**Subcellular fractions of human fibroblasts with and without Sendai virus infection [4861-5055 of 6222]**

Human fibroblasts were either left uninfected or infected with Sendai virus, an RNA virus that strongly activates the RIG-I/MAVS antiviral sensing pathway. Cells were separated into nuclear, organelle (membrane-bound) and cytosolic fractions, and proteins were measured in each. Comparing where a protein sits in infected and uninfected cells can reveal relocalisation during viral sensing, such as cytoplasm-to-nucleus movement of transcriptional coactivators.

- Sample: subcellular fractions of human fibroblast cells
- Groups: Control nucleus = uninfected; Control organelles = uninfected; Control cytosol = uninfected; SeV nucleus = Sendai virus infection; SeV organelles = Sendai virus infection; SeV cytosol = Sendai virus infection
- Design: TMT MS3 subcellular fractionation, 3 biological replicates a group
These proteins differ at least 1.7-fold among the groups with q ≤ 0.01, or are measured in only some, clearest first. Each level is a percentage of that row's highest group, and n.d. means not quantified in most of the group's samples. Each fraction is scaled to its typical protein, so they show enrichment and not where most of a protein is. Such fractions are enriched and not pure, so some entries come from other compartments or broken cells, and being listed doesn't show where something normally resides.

- OFD1	Control nucleus = 39, Control organelles = 100, Control cytosol = 54, SeV nucleus = 33, SeV organelles = 91, SeV cytosol = 60
- HSP90B1	Control nucleus = 72, Control organelles = 100, Control cytosol = 44, SeV nucleus = 71, SeV organelles = 92, SeV cytosol = 47
- ZNF24	Control nucleus = 90, Control organelles = 20, Control cytosol = 17, SeV nucleus = 100, SeV organelles = 26, SeV cytosol = 13
- SHROOM2	Control nucleus = 40, Control organelles = 40, Control cytosol = 100, SeV nucleus = 39, SeV organelles = 40, SeV cytosol = 96
- ZW10	Control nucleus = 50, Control organelles = 79, Control cytosol = 98, SeV nucleus = 48, SeV organelles = 81, SeV cytosol = 100
- SLMAP	Control nucleus = 71, Control organelles = 100, Control cytosol = 38, SeV nucleus = 72, SeV organelles = 99, SeV cytosol = 37
- COMMD1	Control nucleus = 38, Control organelles = 82, Control cytosol = 98, SeV nucleus = 39, SeV organelles = 88, SeV cytosol = 100
- NCOA4	Control nucleus = 31, Control organelles = 61, Control cytosol = 89, SeV nucleus = 39, SeV organelles = 83, SeV cytosol = 100
- CNOT1	Control nucleus = 45, Control organelles = 97, Control cytosol = 45, SeV nucleus = 42, SeV organelles = 100, SeV cytosol = 49
- ATAD1	Control nucleus = 86, Control organelles = 100, Control cytosol = 30, SeV nucleus = 72, SeV organelles = 99, SeV cytosol = 35
- COX17	Control nucleus = 66, Control organelles = 100, Control cytosol = 37, SeV nucleus = 57, SeV organelles = 86, SeV cytosol = 33
- CDH6	Control nucleus = 76, Control organelles = 100, Control cytosol = 32, SeV nucleus = 69, SeV organelles = 81, SeV cytosol = 39
- TFE3	Control nucleus = 30, Control organelles = 39, Control cytosol = 100, SeV nucleus = 32, SeV organelles = 34, SeV cytosol = 94
- ANKZF1	Control nucleus = 40, Control organelles = 98, Control cytosol = 100, SeV nucleus = 43, SeV organelles = 91, SeV cytosol = 91
- MYO5A	Control nucleus = 43, Control organelles = 100, Control cytosol = 77, SeV nucleus = 41, SeV organelles = 88, SeV cytosol = 82
- COX11	Control nucleus = 96, Control organelles = 97, Control cytosol = 33, SeV nucleus = 89, SeV organelles = 100, SeV cytosol = 33
- FOCAD	Control nucleus = 42, Control organelles = 72, Control cytosol = 100, SeV nucleus = 40, SeV organelles = 86, SeV cytosol = 96
- FIG4	Control nucleus = 37, Control organelles = 96, Control cytosol = 95, SeV nucleus = 41, SeV organelles = 100, SeV cytosol = 95
- DYNLT1	Control nucleus = 31, Control organelles = 58, Control cytosol = 72, SeV nucleus = 32, SeV organelles = 68, SeV cytosol = 100
- SLFN11	Control nucleus = 100, Control organelles = 40, Control cytosol = 44, SeV nucleus = 99, SeV organelles = 43, SeV cytosol = 47
- IDH3G	Control nucleus = 95, Control organelles = 89, Control cytosol = 36, SeV nucleus = 100, SeV organelles = 80, SeV cytosol = 36
- ALDH4A1	Control nucleus = 78, Control organelles = 100, Control cytosol = 41, SeV nucleus = 75, SeV organelles = 94, SeV cytosol = 43
- ARPC2	Control nucleus = 46, Control organelles = 55, Control cytosol = 91, SeV nucleus = 46, SeV organelles = 53, SeV cytosol = 100
- RTN4IP1	Control nucleus = 86, Control organelles = 100, Control cytosol = 35, SeV nucleus = 83, SeV organelles = 97, SeV cytosol = 35
- GORASP1	Control nucleus = 31, Control organelles = 100, Control cytosol = 29, SeV nucleus = 38, SeV organelles = 78, SeV cytosol = 31
- RPL8	Control nucleus = 52, Control organelles = 100, Control cytosol = 48, SeV nucleus = 51, SeV organelles = 91, SeV cytosol = 43
- ENAH	Control nucleus = 97, Control organelles = 99, Control cytosol = 46, SeV nucleus = 96, SeV organelles = 100, SeV cytosol = 45
- EML4	Control nucleus = 42, Control organelles = 80, Control cytosol = 100, SeV nucleus = 48, SeV organelles = 80, SeV cytosol = 100
- CEP250	Control nucleus = 40, Control organelles = 62, Control cytosol = 100, SeV nucleus = 39, SeV organelles = 71, SeV cytosol = 92
- LGMN	Control nucleus = 40, Control organelles = 96, Control cytosol = 37, SeV nucleus = 42, SeV organelles = 100, SeV cytosol = 43
- NFATC3	Control nucleus = 12, Control organelles = 22, Control cytosol = 100, SeV nucleus = 12, SeV organelles = 20, SeV cytosol = 82
- ALDH18A1	Control nucleus = 89, Control organelles = 100, Control cytosol = 38, SeV nucleus = 81, SeV organelles = 82, SeV cytosol = 40
- OSBPL2	Control nucleus = 35, Control organelles = 50, Control cytosol = 77, SeV nucleus = 26, SeV organelles = 48, SeV cytosol = 100
- FANCI	Control nucleus = 100, Control organelles = 48, Control cytosol = 60, SeV nucleus = 98, SeV organelles = 43, SeV cytosol = 59
- LRIG3	Control nucleus = 35, Control organelles = 55, Control cytosol = 20, SeV nucleus = 57, SeV organelles = 100, SeV cytosol = 24
- COA6	Control nucleus = 79, Control organelles = 100, Control cytosol = 31, SeV nucleus = 72, SeV organelles = 91, SeV cytosol = 36
- MAB21L1	Control nucleus = 98, Control organelles = 40, Control cytosol = 32, SeV nucleus = 100, SeV organelles = 28, SeV cytosol = 35
- MLF2	Control nucleus = 81, Control organelles = 37, Control cytosol = 100, SeV nucleus = 87, SeV organelles = 41, SeV cytosol = 92
- NAB1	Control nucleus = 80, Control organelles = 25, Control cytosol = 30, SeV nucleus = 100, SeV organelles = 25, SeV cytosol = 27
- PRSS23	Control nucleus = 56, Control organelles = 65, Control cytosol = 39, SeV nucleus = 88, SeV organelles = 100, SeV cytosol = 53
- RAB27B	Control nucleus = 82, Control organelles = 98, Control cytosol = 31, SeV nucleus = 77, SeV organelles = 100, SeV cytosol = 35
- ETFDH	Control nucleus = 77, Control organelles = 90, Control cytosol = 17, SeV nucleus = 65, SeV organelles = 100, SeV cytosol = 16
- MRGPRF	Control nucleus = 77, Control organelles = 100, Control cytosol = 32, SeV nucleus = 73, SeV organelles = 97, SeV cytosol = 30
- FIGNL1	Control nucleus = 77, Control organelles = 38, Control cytosol = 84, SeV nucleus = 81, SeV organelles = 34, SeV cytosol = 100
- RETREG2	Control nucleus = 40, Control organelles = 95, Control cytosol = 20, SeV nucleus = 48, SeV organelles = 100, SeV cytosol = 23
- LAMA4	Control nucleus = 71, Control organelles = 99, Control cytosol = 42, SeV nucleus = 76, SeV organelles = 100, SeV cytosol = 42
- NUP214	Control nucleus = 98, Control organelles = 47, Control cytosol = 82, SeV nucleus = 100, SeV organelles = 46, SeV cytosol = 75
- LOXL3	Control nucleus = 61, Control organelles = 84, Control cytosol = 31, SeV nucleus = 79, SeV organelles = 100, SeV cytosol = 36
- LYSMD3	Control nucleus = 55, Control organelles = 100, Control cytosol = 30, SeV nucleus = 53, SeV organelles = 96, SeV cytosol = 30
- MXRA8	Control nucleus = 63, Control organelles = 100, Control cytosol = 35, SeV nucleus = 65, SeV organelles = 97, SeV cytosol = 35
- POLD4	Control nucleus = 84, Control organelles = 40, Control cytosol = 60, SeV nucleus = 100, SeV organelles = 36, SeV cytosol = 71
- FARP1	Control nucleus = 76, Control organelles = 92, Control cytosol = 36, SeV nucleus = 78, SeV organelles = 100, SeV cytosol = 36
- CENPE	Control nucleus = 43, Control organelles = 95, Control cytosol = 56, SeV nucleus = 46, SeV organelles = 100, SeV cytosol = 55
- KNSTRN	Control nucleus = 40, Control organelles = 77, Control cytosol = 100, SeV nucleus = 40, SeV organelles = 72, SeV cytosol = 100
- TACC1	Control nucleus = 48, Control organelles = 43, Control cytosol = 100, SeV nucleus = 47, SeV organelles = 50, SeV cytosol = 99
- RAB14	Control nucleus = 41, Control organelles = 96, Control cytosol = 51, SeV nucleus = 39, SeV organelles = 100, SeV cytosol = 48
- SPPL2B	Control nucleus = 48, Control organelles = 95, Control cytosol = 39, SeV nucleus = 53, SeV organelles = 100, SeV cytosol = 35
- GANAB	Control nucleus = 79, Control organelles = 100, Control cytosol = 43, SeV nucleus = 87, SeV organelles = 95, SeV cytosol = 46
- WRN	Control nucleus = 100, Control organelles = 24, Control cytosol = 29, SeV nucleus = 88, SeV organelles = 24, SeV cytosol = 24
- ZMYM1	Control nucleus = 100, Control organelles = 43, Control cytosol = 57, SeV nucleus = 90, SeV organelles = 36, SeV cytosol = 58
- NAALADL2	Control nucleus = 43, Control organelles = 100, Control cytosol = 35, SeV nucleus = 40, SeV organelles = 100, SeV cytosol = 37
- F10	Control nucleus = 23, Control organelles = 32, Control cytosol = 35, SeV nucleus = 24, SeV organelles = 47, SeV cytosol = 100
- PRPS1L1	Control nucleus = 25, Control organelles = 27, Control cytosol = 100, SeV nucleus = 27, SeV organelles = 27, SeV cytosol = 100
- PIH1D1	Control nucleus = 32, Control organelles = 53, Control cytosol = 99, SeV nucleus = 32, SeV organelles = 51, SeV cytosol = 100
- GNS	Control nucleus = 46, Control organelles = 90, Control cytosol = 37, SeV nucleus = 44, SeV organelles = 100, SeV cytosol = 40
- RAB24	Control nucleus = 64, Control organelles = 100, Control cytosol = 34, SeV nucleus = 69, SeV organelles = 99, SeV cytosol = 39
- PIN4	Control nucleus = 75, Control organelles = 100, Control cytosol = 41, SeV nucleus = 69, SeV organelles = 90, SeV cytosol = 40
- RANBP9	Control nucleus = 68, Control organelles = 36, Control cytosol = 98, SeV nucleus = 59, SeV organelles = 34, SeV cytosol = 100
- DSTYK	Control nucleus = 37, Control organelles = 60, Control cytosol = 100, SeV nucleus = 32, SeV organelles = 61, SeV cytosol = 92
- GALC	Control nucleus = 40, Control organelles = 100, Control cytosol = 28, SeV nucleus = 38, SeV organelles = 98, SeV cytosol = 29
- SYPL2	Control nucleus = 55, Control organelles = 100, Control cytosol = 24, SeV nucleus = 59, SeV organelles = 93, SeV cytosol = 25
- ITGA4	Control nucleus = 74, Control organelles = 100, Control cytosol = 42, SeV nucleus = 73, SeV organelles = 100, SeV cytosol = 40
- SYNPO2	Control nucleus = 100, Control organelles = 47, Control cytosol = 26, SeV nucleus = 91, SeV organelles = 51, SeV cytosol = 26
- STXBP1	Control nucleus = 50, Control organelles = 90, Control cytosol = 47, SeV nucleus = 52, SeV organelles = 100, SeV cytosol = 44
- FCHSD2	Control nucleus = 47, Control organelles = 47, Control cytosol = 100, SeV nucleus = 46, SeV organelles = 48, SeV cytosol = 93
- PCNT	Control nucleus = 45, Control organelles = 93, Control cytosol = 69, SeV nucleus = 45, SeV organelles = 100, SeV cytosol = 63
- RPS20	Control nucleus = 51, Control organelles = 96, Control cytosol = 47, SeV nucleus = 55, SeV organelles = 100, SeV cytosol = 45
- URB2	Control nucleus = 100, Control organelles = 42, Control cytosol = 25, SeV nucleus = 97, SeV organelles = 35, SeV cytosol = 26
- SYNPO	Control nucleus = 100, Control organelles = 65, Control cytosol = 49, SeV nucleus = 96, SeV organelles = 63, SeV cytosol = 38
- TRAPPC6B	Control nucleus = 42, Control organelles = 100, Control cytosol = 94, SeV nucleus = 43, SeV organelles = 93, SeV cytosol = 89
- YRDC	Control nucleus = 26, Control organelles = 48, Control cytosol = 100, SeV nucleus = 30, SeV organelles = 54, SeV cytosol = 100
- WWP1	Control nucleus = 32, Control organelles = 57, Control cytosol = 90, SeV nucleus = 32, SeV organelles = 66, SeV cytosol = 100
- MZT1	Control nucleus = 36, Control organelles = 96, Control cytosol = 44, SeV nucleus = 41, SeV organelles = 100, SeV cytosol = 40
- CHMP1A	Control nucleus = 46, Control organelles = 48, Control cytosol = 99, SeV nucleus = 46, SeV organelles = 51, SeV cytosol = 100
- DCP1B	Control nucleus = 37, Control organelles = 72, Control cytosol = 100, SeV nucleus = 38, SeV organelles = 80, SeV cytosol = 89
- CDK17	Control nucleus = 39, Control organelles = 63, Control cytosol = 93, SeV nucleus = 40, SeV organelles = 68, SeV cytosol = 100
- WDR6	Control nucleus = 25, Control organelles = 32, Control cytosol = 96, SeV nucleus = 26, SeV organelles = 32, SeV cytosol = 100
- TGFBR2	Control nucleus = 47, Control organelles = 96, Control cytosol = 42, SeV nucleus = 39, SeV organelles = 100, SeV cytosol = 44
- TRAF6	Control nucleus = 39, Control organelles = 59, Control cytosol = 100, SeV nucleus = 23, SeV organelles = 39, SeV cytosol = 62
- RPL28	Control nucleus = 54, Control organelles = 92, Control cytosol = 42, SeV nucleus = 46, SeV organelles = 100, SeV cytosol = 36
- PRPF18	Control nucleus = 100, Control organelles = 30, Control cytosol = 34, SeV nucleus = 87, SeV organelles = 27, SeV cytosol = 31
- NDUFB7	Control nucleus = 83, Control organelles = 100, Control cytosol = 27, SeV nucleus = 86, SeV organelles = 95, SeV cytosol = 31
- CSRP1	Control nucleus = 100, Control organelles = 35, Control cytosol = 66, SeV nucleus = 96, SeV organelles = 48, SeV cytosol = 60
- CPNE7	Control nucleus = 29, Control organelles = 50, Control cytosol = 82, SeV nucleus = 30, SeV organelles = 47, SeV cytosol = 100
- STXBP5	Control nucleus = 48, Control organelles = 92, Control cytosol = 100, SeV nucleus = 41, SeV organelles = 80, SeV cytosol = 89
- ACADM	Control nucleus = 81, Control organelles = 100, Control cytosol = 48, SeV nucleus = 80, SeV organelles = 97, SeV cytosol = 40
- ETFA	Control nucleus = 87, Control organelles = 100, Control cytosol = 43, SeV nucleus = 83, SeV organelles = 90, SeV cytosol = 40
- ENDOD1	Control nucleus = 61, Control organelles = 100, Control cytosol = 40, SeV nucleus = 63, SeV organelles = 91, SeV cytosol = 33
- VPS33A	Control nucleus = 45, Control organelles = 100, Control cytosol = 55, SeV nucleus = 45, SeV organelles = 97, SeV cytosol = 58
- CDK13	Control nucleus = 100, Control organelles = 31, Control cytosol = 45, SeV nucleus = 93, SeV organelles = 30, SeV cytosol = 40
- RAB5A	Control nucleus = 57, Control organelles = 92, Control cytosol = 38, SeV nucleus = 53, SeV organelles = 100, SeV cytosol = 38
- MBNL1	Control nucleus = 93, Control organelles = 78, Control cytosol = 44, SeV nucleus = 100, SeV organelles = 68, SeV cytosol = 41
- SELENOF	Control nucleus = 84, Control organelles = 94, Control cytosol = 36, SeV nucleus = 81, SeV organelles = 100, SeV cytosol = 36
- LTN1	Control nucleus = 40, Control organelles = 86, Control cytosol = 96, SeV nucleus = 44, SeV organelles = 79, SeV cytosol = 100
- DTL	Control nucleus = 100, Control organelles = 44, Control cytosol = 89, SeV nucleus = 89, SeV organelles = 39, SeV cytosol = 97
- SCYL2	Control nucleus = 44, Control organelles = 100, Control cytosol = 58, SeV nucleus = 41, SeV organelles = 91, SeV cytosol = 54
- MAML1	Control nucleus = 90, Control organelles = 31, Control cytosol = 49, SeV nucleus = 100, SeV organelles = 34, SeV cytosol = 47
- CLPTM1	Control nucleus = 100, Control organelles = 96, Control cytosol = 34, SeV nucleus = 100, SeV organelles = 93, SeV cytosol = 28
- CKAP2	Control nucleus = 57, Control organelles = 83, Control cytosol = 42, SeV nucleus = 58, SeV organelles = 100, SeV cytosol = 42
- TXLNG	Control nucleus = 43, Control organelles = 100, Control cytosol = 35, SeV nucleus = 41, SeV organelles = 93, SeV cytosol = 34
- EIF3C	Control nucleus = 47, Control organelles = 86, Control cytosol = 100, SeV nucleus = 43, SeV organelles = 84, SeV cytosol = 94
- TULP3	Control nucleus = 78, Control organelles = 100, Control cytosol = 46, SeV nucleus = 72, SeV organelles = 100, SeV cytosol = 42
- DDX24	Control nucleus = 100, Control organelles = 28, Control cytosol = 21, SeV nucleus = 97, SeV organelles = 22, SeV cytosol = 19
- RAB8B	Control nucleus = 50, Control organelles = 100, Control cytosol = 28, SeV nucleus = 44, SeV organelles = 88, SeV cytosol = 32
- TNKS1BP1	Control nucleus = 46, Control organelles = 59, Control cytosol = 100, SeV nucleus = 47, SeV organelles = 60, SeV cytosol = 92
- NPC1	Control nucleus = 45, Control organelles = 100, Control cytosol = 24, SeV nucleus = 43, SeV organelles = 94, SeV cytosol = 24
- ADD3	Control nucleus = 41, Control organelles = 71, Control cytosol = 100, SeV nucleus = 43, SeV organelles = 73, SeV cytosol = 96
- SDHAF2	Control nucleus = 100, Control organelles = 57, Control cytosol = 25, SeV nucleus = 94, SeV organelles = 38, SeV cytosol = 22
- KAT5	Control nucleus = 98, Control organelles = 38, Control cytosol = 26, SeV nucleus = 100, SeV organelles = 34, SeV cytosol = 28
- WDR7	Control nucleus = 38, Control organelles = 87, Control cytosol = 91, SeV nucleus = 45, SeV organelles = 100, SeV cytosol = 81
- FARSA	Control nucleus = 48, Control organelles = 98, Control cytosol = 52, SeV nucleus = 47, SeV organelles = 100, SeV cytosol = 44
- CYLD	Control nucleus = 35, Control organelles = 38, Control cytosol = 96, SeV nucleus = 37, SeV organelles = 44, SeV cytosol = 100
- GTPBP6	Control nucleus = 80, Control organelles = 100, Control cytosol = 25, SeV nucleus = 71, SeV organelles = 85, SeV cytosol = 28
- DIAPH2	Control nucleus = 45, Control organelles = 76, Control cytosol = 100, SeV nucleus = 43, SeV organelles = 80, SeV cytosol = 97
- NHSL3	Control nucleus = 77, Control organelles = 94, Control cytosol = 44, SeV nucleus = 79, SeV organelles = 100, SeV cytosol = 39
- FTL	Control nucleus = 30, Control organelles = 100, Control cytosol = 98, SeV nucleus = 31, SeV organelles = 92, SeV cytosol = 78
- ZNF622	Control nucleus = 37, Control organelles = 62, Control cytosol = 82, SeV nucleus = 40, SeV organelles = 64, SeV cytosol = 100
- RAPGEF2	Control nucleus = 27, Control organelles = 47, Control cytosol = 100, SeV nucleus = 29, SeV organelles = 56, SeV cytosol = 89
- GPATCH1	Control nucleus = 80, Control organelles = 36, Control cytosol = 61, SeV nucleus = 100, SeV organelles = 32, SeV cytosol = 61
- ASB3	Control nucleus = 59, Control organelles = 31, Control cytosol = 100, SeV nucleus = 61, SeV organelles = 29, SeV cytosol = 95
- GRSF1	Control nucleus = 95, Control organelles = 100, Control cytosol = 35, SeV nucleus = 87, SeV organelles = 86, SeV cytosol = 38
- MRTFA	Control nucleus = 37, Control organelles = 43, Control cytosol = 90, SeV nucleus = 32, SeV organelles = 40, SeV cytosol = 100
- OTUD6B	Control nucleus = 28, Control organelles = 36, Control cytosol = 98, SeV nucleus = 29, SeV organelles = 39, SeV cytosol = 100
- SLX9	Control nucleus = 100, Control organelles = 33, Control cytosol = 44, SeV nucleus = 86, SeV organelles = 34, SeV cytosol = 45
- EIF3G	Control nucleus = 43, Control organelles = 87, Control cytosol = 100, SeV nucleus = 45, SeV organelles = 79, SeV cytosol = 100
- MAPK7	Control nucleus = 30, Control organelles = 36, Control cytosol = 94, SeV nucleus = 29, SeV organelles = 45, SeV cytosol = 100
- TUBGCP3	Control nucleus = 48, Control organelles = 100, Control cytosol = 47, SeV nucleus = 44, SeV organelles = 94, SeV cytosol = 51
- ELL	Control nucleus = 100, Control organelles = 43, Control cytosol = 44, SeV nucleus = 98, SeV organelles = 39, SeV cytosol = 44
- PCCA	Control nucleus = 90, Control organelles = 100, Control cytosol = 41, SeV nucleus = 75, SeV organelles = 91, SeV cytosol = 41
- CEP152	Control nucleus = 48, Control organelles = 100, Control cytosol = 95, SeV nucleus = 52, SeV organelles = 100, SeV cytosol = 92
- CCNL2	Control nucleus = 100, Control organelles = 26, Control cytosol = 66, SeV nucleus = 86, SeV organelles = 25, SeV cytosol = 79
- CETN2	Control nucleus = 77, Control organelles = 39, Control cytosol = 98, SeV nucleus = 81, SeV organelles = 42, SeV cytosol = 100
- LZTR1	Control nucleus = 33, Control organelles = 39, Control cytosol = 88, SeV nucleus = 36, SeV organelles = 43, SeV cytosol = 100
- COMT	Control nucleus = 73, Control organelles = 94, Control cytosol = 46, SeV nucleus = 74, SeV organelles = 100, SeV cytosol = 47
- RAB23	Control nucleus = 49, Control organelles = 100, Control cytosol = 32, SeV nucleus = 54, SeV organelles = 87, SeV cytosol = 37
- CARNMT1	Control nucleus = 53, Control organelles = 33, Control cytosol = 100, SeV nucleus = 44, SeV organelles = 36, SeV cytosol = 98
- GNPTAB	Control nucleus = 43, Control organelles = 100, Control cytosol = 37, SeV nucleus = 43, SeV organelles = 89, SeV cytosol = 37
- MOB4	Control nucleus = 49, Control organelles = 38, Control cytosol = 100, SeV nucleus = 57, SeV organelles = 43, SeV cytosol = 92
- SIRT6	Control nucleus = 91, Control organelles = 31, Control cytosol = 37, SeV nucleus = 100, SeV organelles = 30, SeV cytosol = 38
- C3	Control nucleus = 42, Control organelles = 92, Control cytosol = 65, SeV nucleus = 38, SeV organelles = 100, SeV cytosol = 66
- CEP290	Control nucleus = 39, Control organelles = 100, Control cytosol = 62, SeV nucleus = 39, SeV organelles = 90, SeV cytosol = 72
- NSMCE1	Control nucleus = 95, Control organelles = 32, Control cytosol = 49, SeV nucleus = 100, SeV organelles = 32, SeV cytosol = 40
- MICAL3	Control nucleus = 46, Control organelles = 49, Control cytosol = 100, SeV nucleus = 52, SeV organelles = 47, SeV cytosol = 98
- AFAP1	Control nucleus = 82, Control organelles = 60, Control cytosol = 43, SeV nucleus = 100, SeV organelles = 76, SeV cytosol = 42
- PA2G4	Control nucleus = 45, Control organelles = 100, Control cytosol = 60, SeV nucleus = 47, SeV organelles = 99, SeV cytosol = 59
- NDUFA6	Control nucleus = 94, Control organelles = 88, Control cytosol = 32, SeV nucleus = 92, SeV organelles = 100, SeV cytosol = 31
- STRN	Control nucleus = 47, Control organelles = 50, Control cytosol = 100, SeV nucleus = 50, SeV organelles = 50, SeV cytosol = 92
- GABARAPL2	Control nucleus = 32, Control organelles = 62, Control cytosol = 100, SeV nucleus = 29, SeV organelles = 54, SeV cytosol = 73
- KATNA1	Control nucleus = 38, Control organelles = 51, Control cytosol = 100, SeV nucleus = 40, SeV organelles = 52, SeV cytosol = 95
- ATP8B2	Control nucleus = 64, Control organelles = 100, Control cytosol = 32, SeV nucleus = 65, SeV organelles = 91, SeV cytosol = 32
- SEMA7A	Control nucleus = 66, Control organelles = 100, Control cytosol = 31, SeV nucleus = 51, SeV organelles = 65, SeV cytosol = 28
- ARHGEF2	Control nucleus = 49, Control organelles = 100, Control cytosol = 84, SeV nucleus = 45, SeV organelles = 100, SeV cytosol = 77
- CNOT4	Control nucleus = 43, Control organelles = 49, Control cytosol = 96, SeV nucleus = 40, SeV organelles = 57, SeV cytosol = 100
- HAUS4	Control nucleus = 36, Control organelles = 55, Control cytosol = 99, SeV nucleus = 38, SeV organelles = 56, SeV cytosol = 100
- SH3PXD2A	Control nucleus = 46, Control organelles = 86, Control cytosol = 100, SeV nucleus = 47, SeV organelles = 85, SeV cytosol = 94
- HABP4	Control nucleus = 45, Control organelles = 68, Control cytosol = 45, SeV nucleus = 48, SeV organelles = 100, SeV cytosol = 37
- SETDB1	Control nucleus = 89, Control organelles = 31, Control cytosol = 75, SeV nucleus = 100, SeV organelles = 32, SeV cytosol = 71
- HIP1R	Control nucleus = 42, Control organelles = 47, Control cytosol = 29, SeV nucleus = 75, SeV organelles = 100, SeV cytosol = 45
- CST3	Control nucleus = 60, Control organelles = 94, Control cytosol = 40, SeV nucleus = 64, SeV organelles = 100, SeV cytosol = 43
- EFR3A	Control nucleus = 66, Control organelles = 92, Control cytosol = 34, SeV nucleus = 60, SeV organelles = 100, SeV cytosol = 31
- IDH2	Control nucleus = 88, Control organelles = 100, Control cytosol = 46, SeV nucleus = 78, SeV organelles = 95, SeV cytosol = 47
- MBIP	Control nucleus = 100, Control organelles = 38, Control cytosol = 50, SeV nucleus = 94, SeV organelles = 34, SeV cytosol = 46
- UBXN8	Control nucleus = 66, Control organelles = 99, Control cytosol = 28, SeV nucleus = 62, SeV organelles = 100, SeV cytosol = 24
- RGPD5	Control nucleus = 100, Control organelles = 49, Control cytosol = 41, SeV nucleus = 95, SeV organelles = 48, SeV cytosol = 41
- EDEM3	Control nucleus = 77, Control organelles = 100, Control cytosol = 35, SeV nucleus = 75, SeV organelles = 100, SeV cytosol = 37
- VCP	Control nucleus = 57, Control organelles = 50, Control cytosol = 100, SeV nucleus = 57, SeV organelles = 51, SeV cytosol = 100
- POLR3A	Control nucleus = 100, Control organelles = 46, Control cytosol = 74, SeV nucleus = 99, SeV organelles = 50, SeV cytosol = 86
- BOLA3	Control nucleus = 85, Control organelles = 85, Control cytosol = 38, SeV nucleus = 79, SeV organelles = 100, SeV cytosol = 33
- MTMR2	Control nucleus = 43, Control organelles = 49, Control cytosol = 100, SeV nucleus = 45, SeV organelles = 51, SeV cytosol = 88
- YTHDF1	Control nucleus = 53, Control organelles = 100, Control cytosol = 40, SeV nucleus = 51, SeV organelles = 98, SeV cytosol = 42
- BCKDK	Control nucleus = 92, Control organelles = 86, Control cytosol = 32, SeV nucleus = 100, SeV organelles = 78, SeV cytosol = 34
- TIMM10B	Control nucleus = 68, Control organelles = 98, Control cytosol = 23, SeV nucleus = 65, SeV organelles = 100, SeV cytosol = 25
- SPINDOC	Control nucleus = 97, Control organelles = 40, Control cytosol = 55, SeV nucleus = 100, SeV organelles = 32, SeV cytosol = 57
- DMXL1	Control nucleus = 40, Control organelles = 93, Control cytosol = 70, SeV nucleus = 41, SeV organelles = 100, SeV cytosol = 67
- NR2F2	Control nucleus = 100, Control organelles = 29, Control cytosol = 38, SeV nucleus = 87, SeV organelles = 25, SeV cytosol = 39
- MTFR2	Control nucleus = 73, Control organelles = 89, Control cytosol = 35, SeV nucleus = 70, SeV organelles = 100, SeV cytosol = 33
- CIRBP	Control nucleus = 92, Control organelles = 43, Control cytosol = 45, SeV nucleus = 100, SeV organelles = 49, SeV cytosol = 34
- MAP3K5	Control nucleus = 23, Control organelles = 32, Control cytosol = 94, SeV nucleus = 25, SeV organelles = 37, SeV cytosol = 100
- FBH1	Control nucleus = 100, Control organelles = 32, Control cytosol = 61, SeV nucleus = 89, SeV organelles = 31, SeV cytosol = 67
- HSPA14	Control nucleus = 47, Control organelles = 95, Control cytosol = 100, SeV nucleus = 48, SeV organelles = 92, SeV cytosol = 98
- ALS2	Control nucleus = 29, Control organelles = 34, Control cytosol = 100, SeV nucleus = 30, SeV organelles = 33, SeV cytosol = 99
- GPRIN1	Control nucleus = 52, Control organelles = 100, Control cytosol = 38, SeV nucleus = 52, SeV organelles = 95, SeV cytosol = 40
- CHMP6	Control nucleus = 53, Control organelles = 100, Control cytosol = 28, SeV nucleus = 57, SeV organelles = 94, SeV cytosol = 27
- VWA8	Control nucleus = 73, Control organelles = 100, Control cytosol = 36, SeV nucleus = 70, SeV organelles = 84, SeV cytosol = 38
- ABHD11	Control nucleus = 85, Control organelles = 100, Control cytosol = 22, SeV nucleus = 78, SeV organelles = 81, SeV cytosol = 19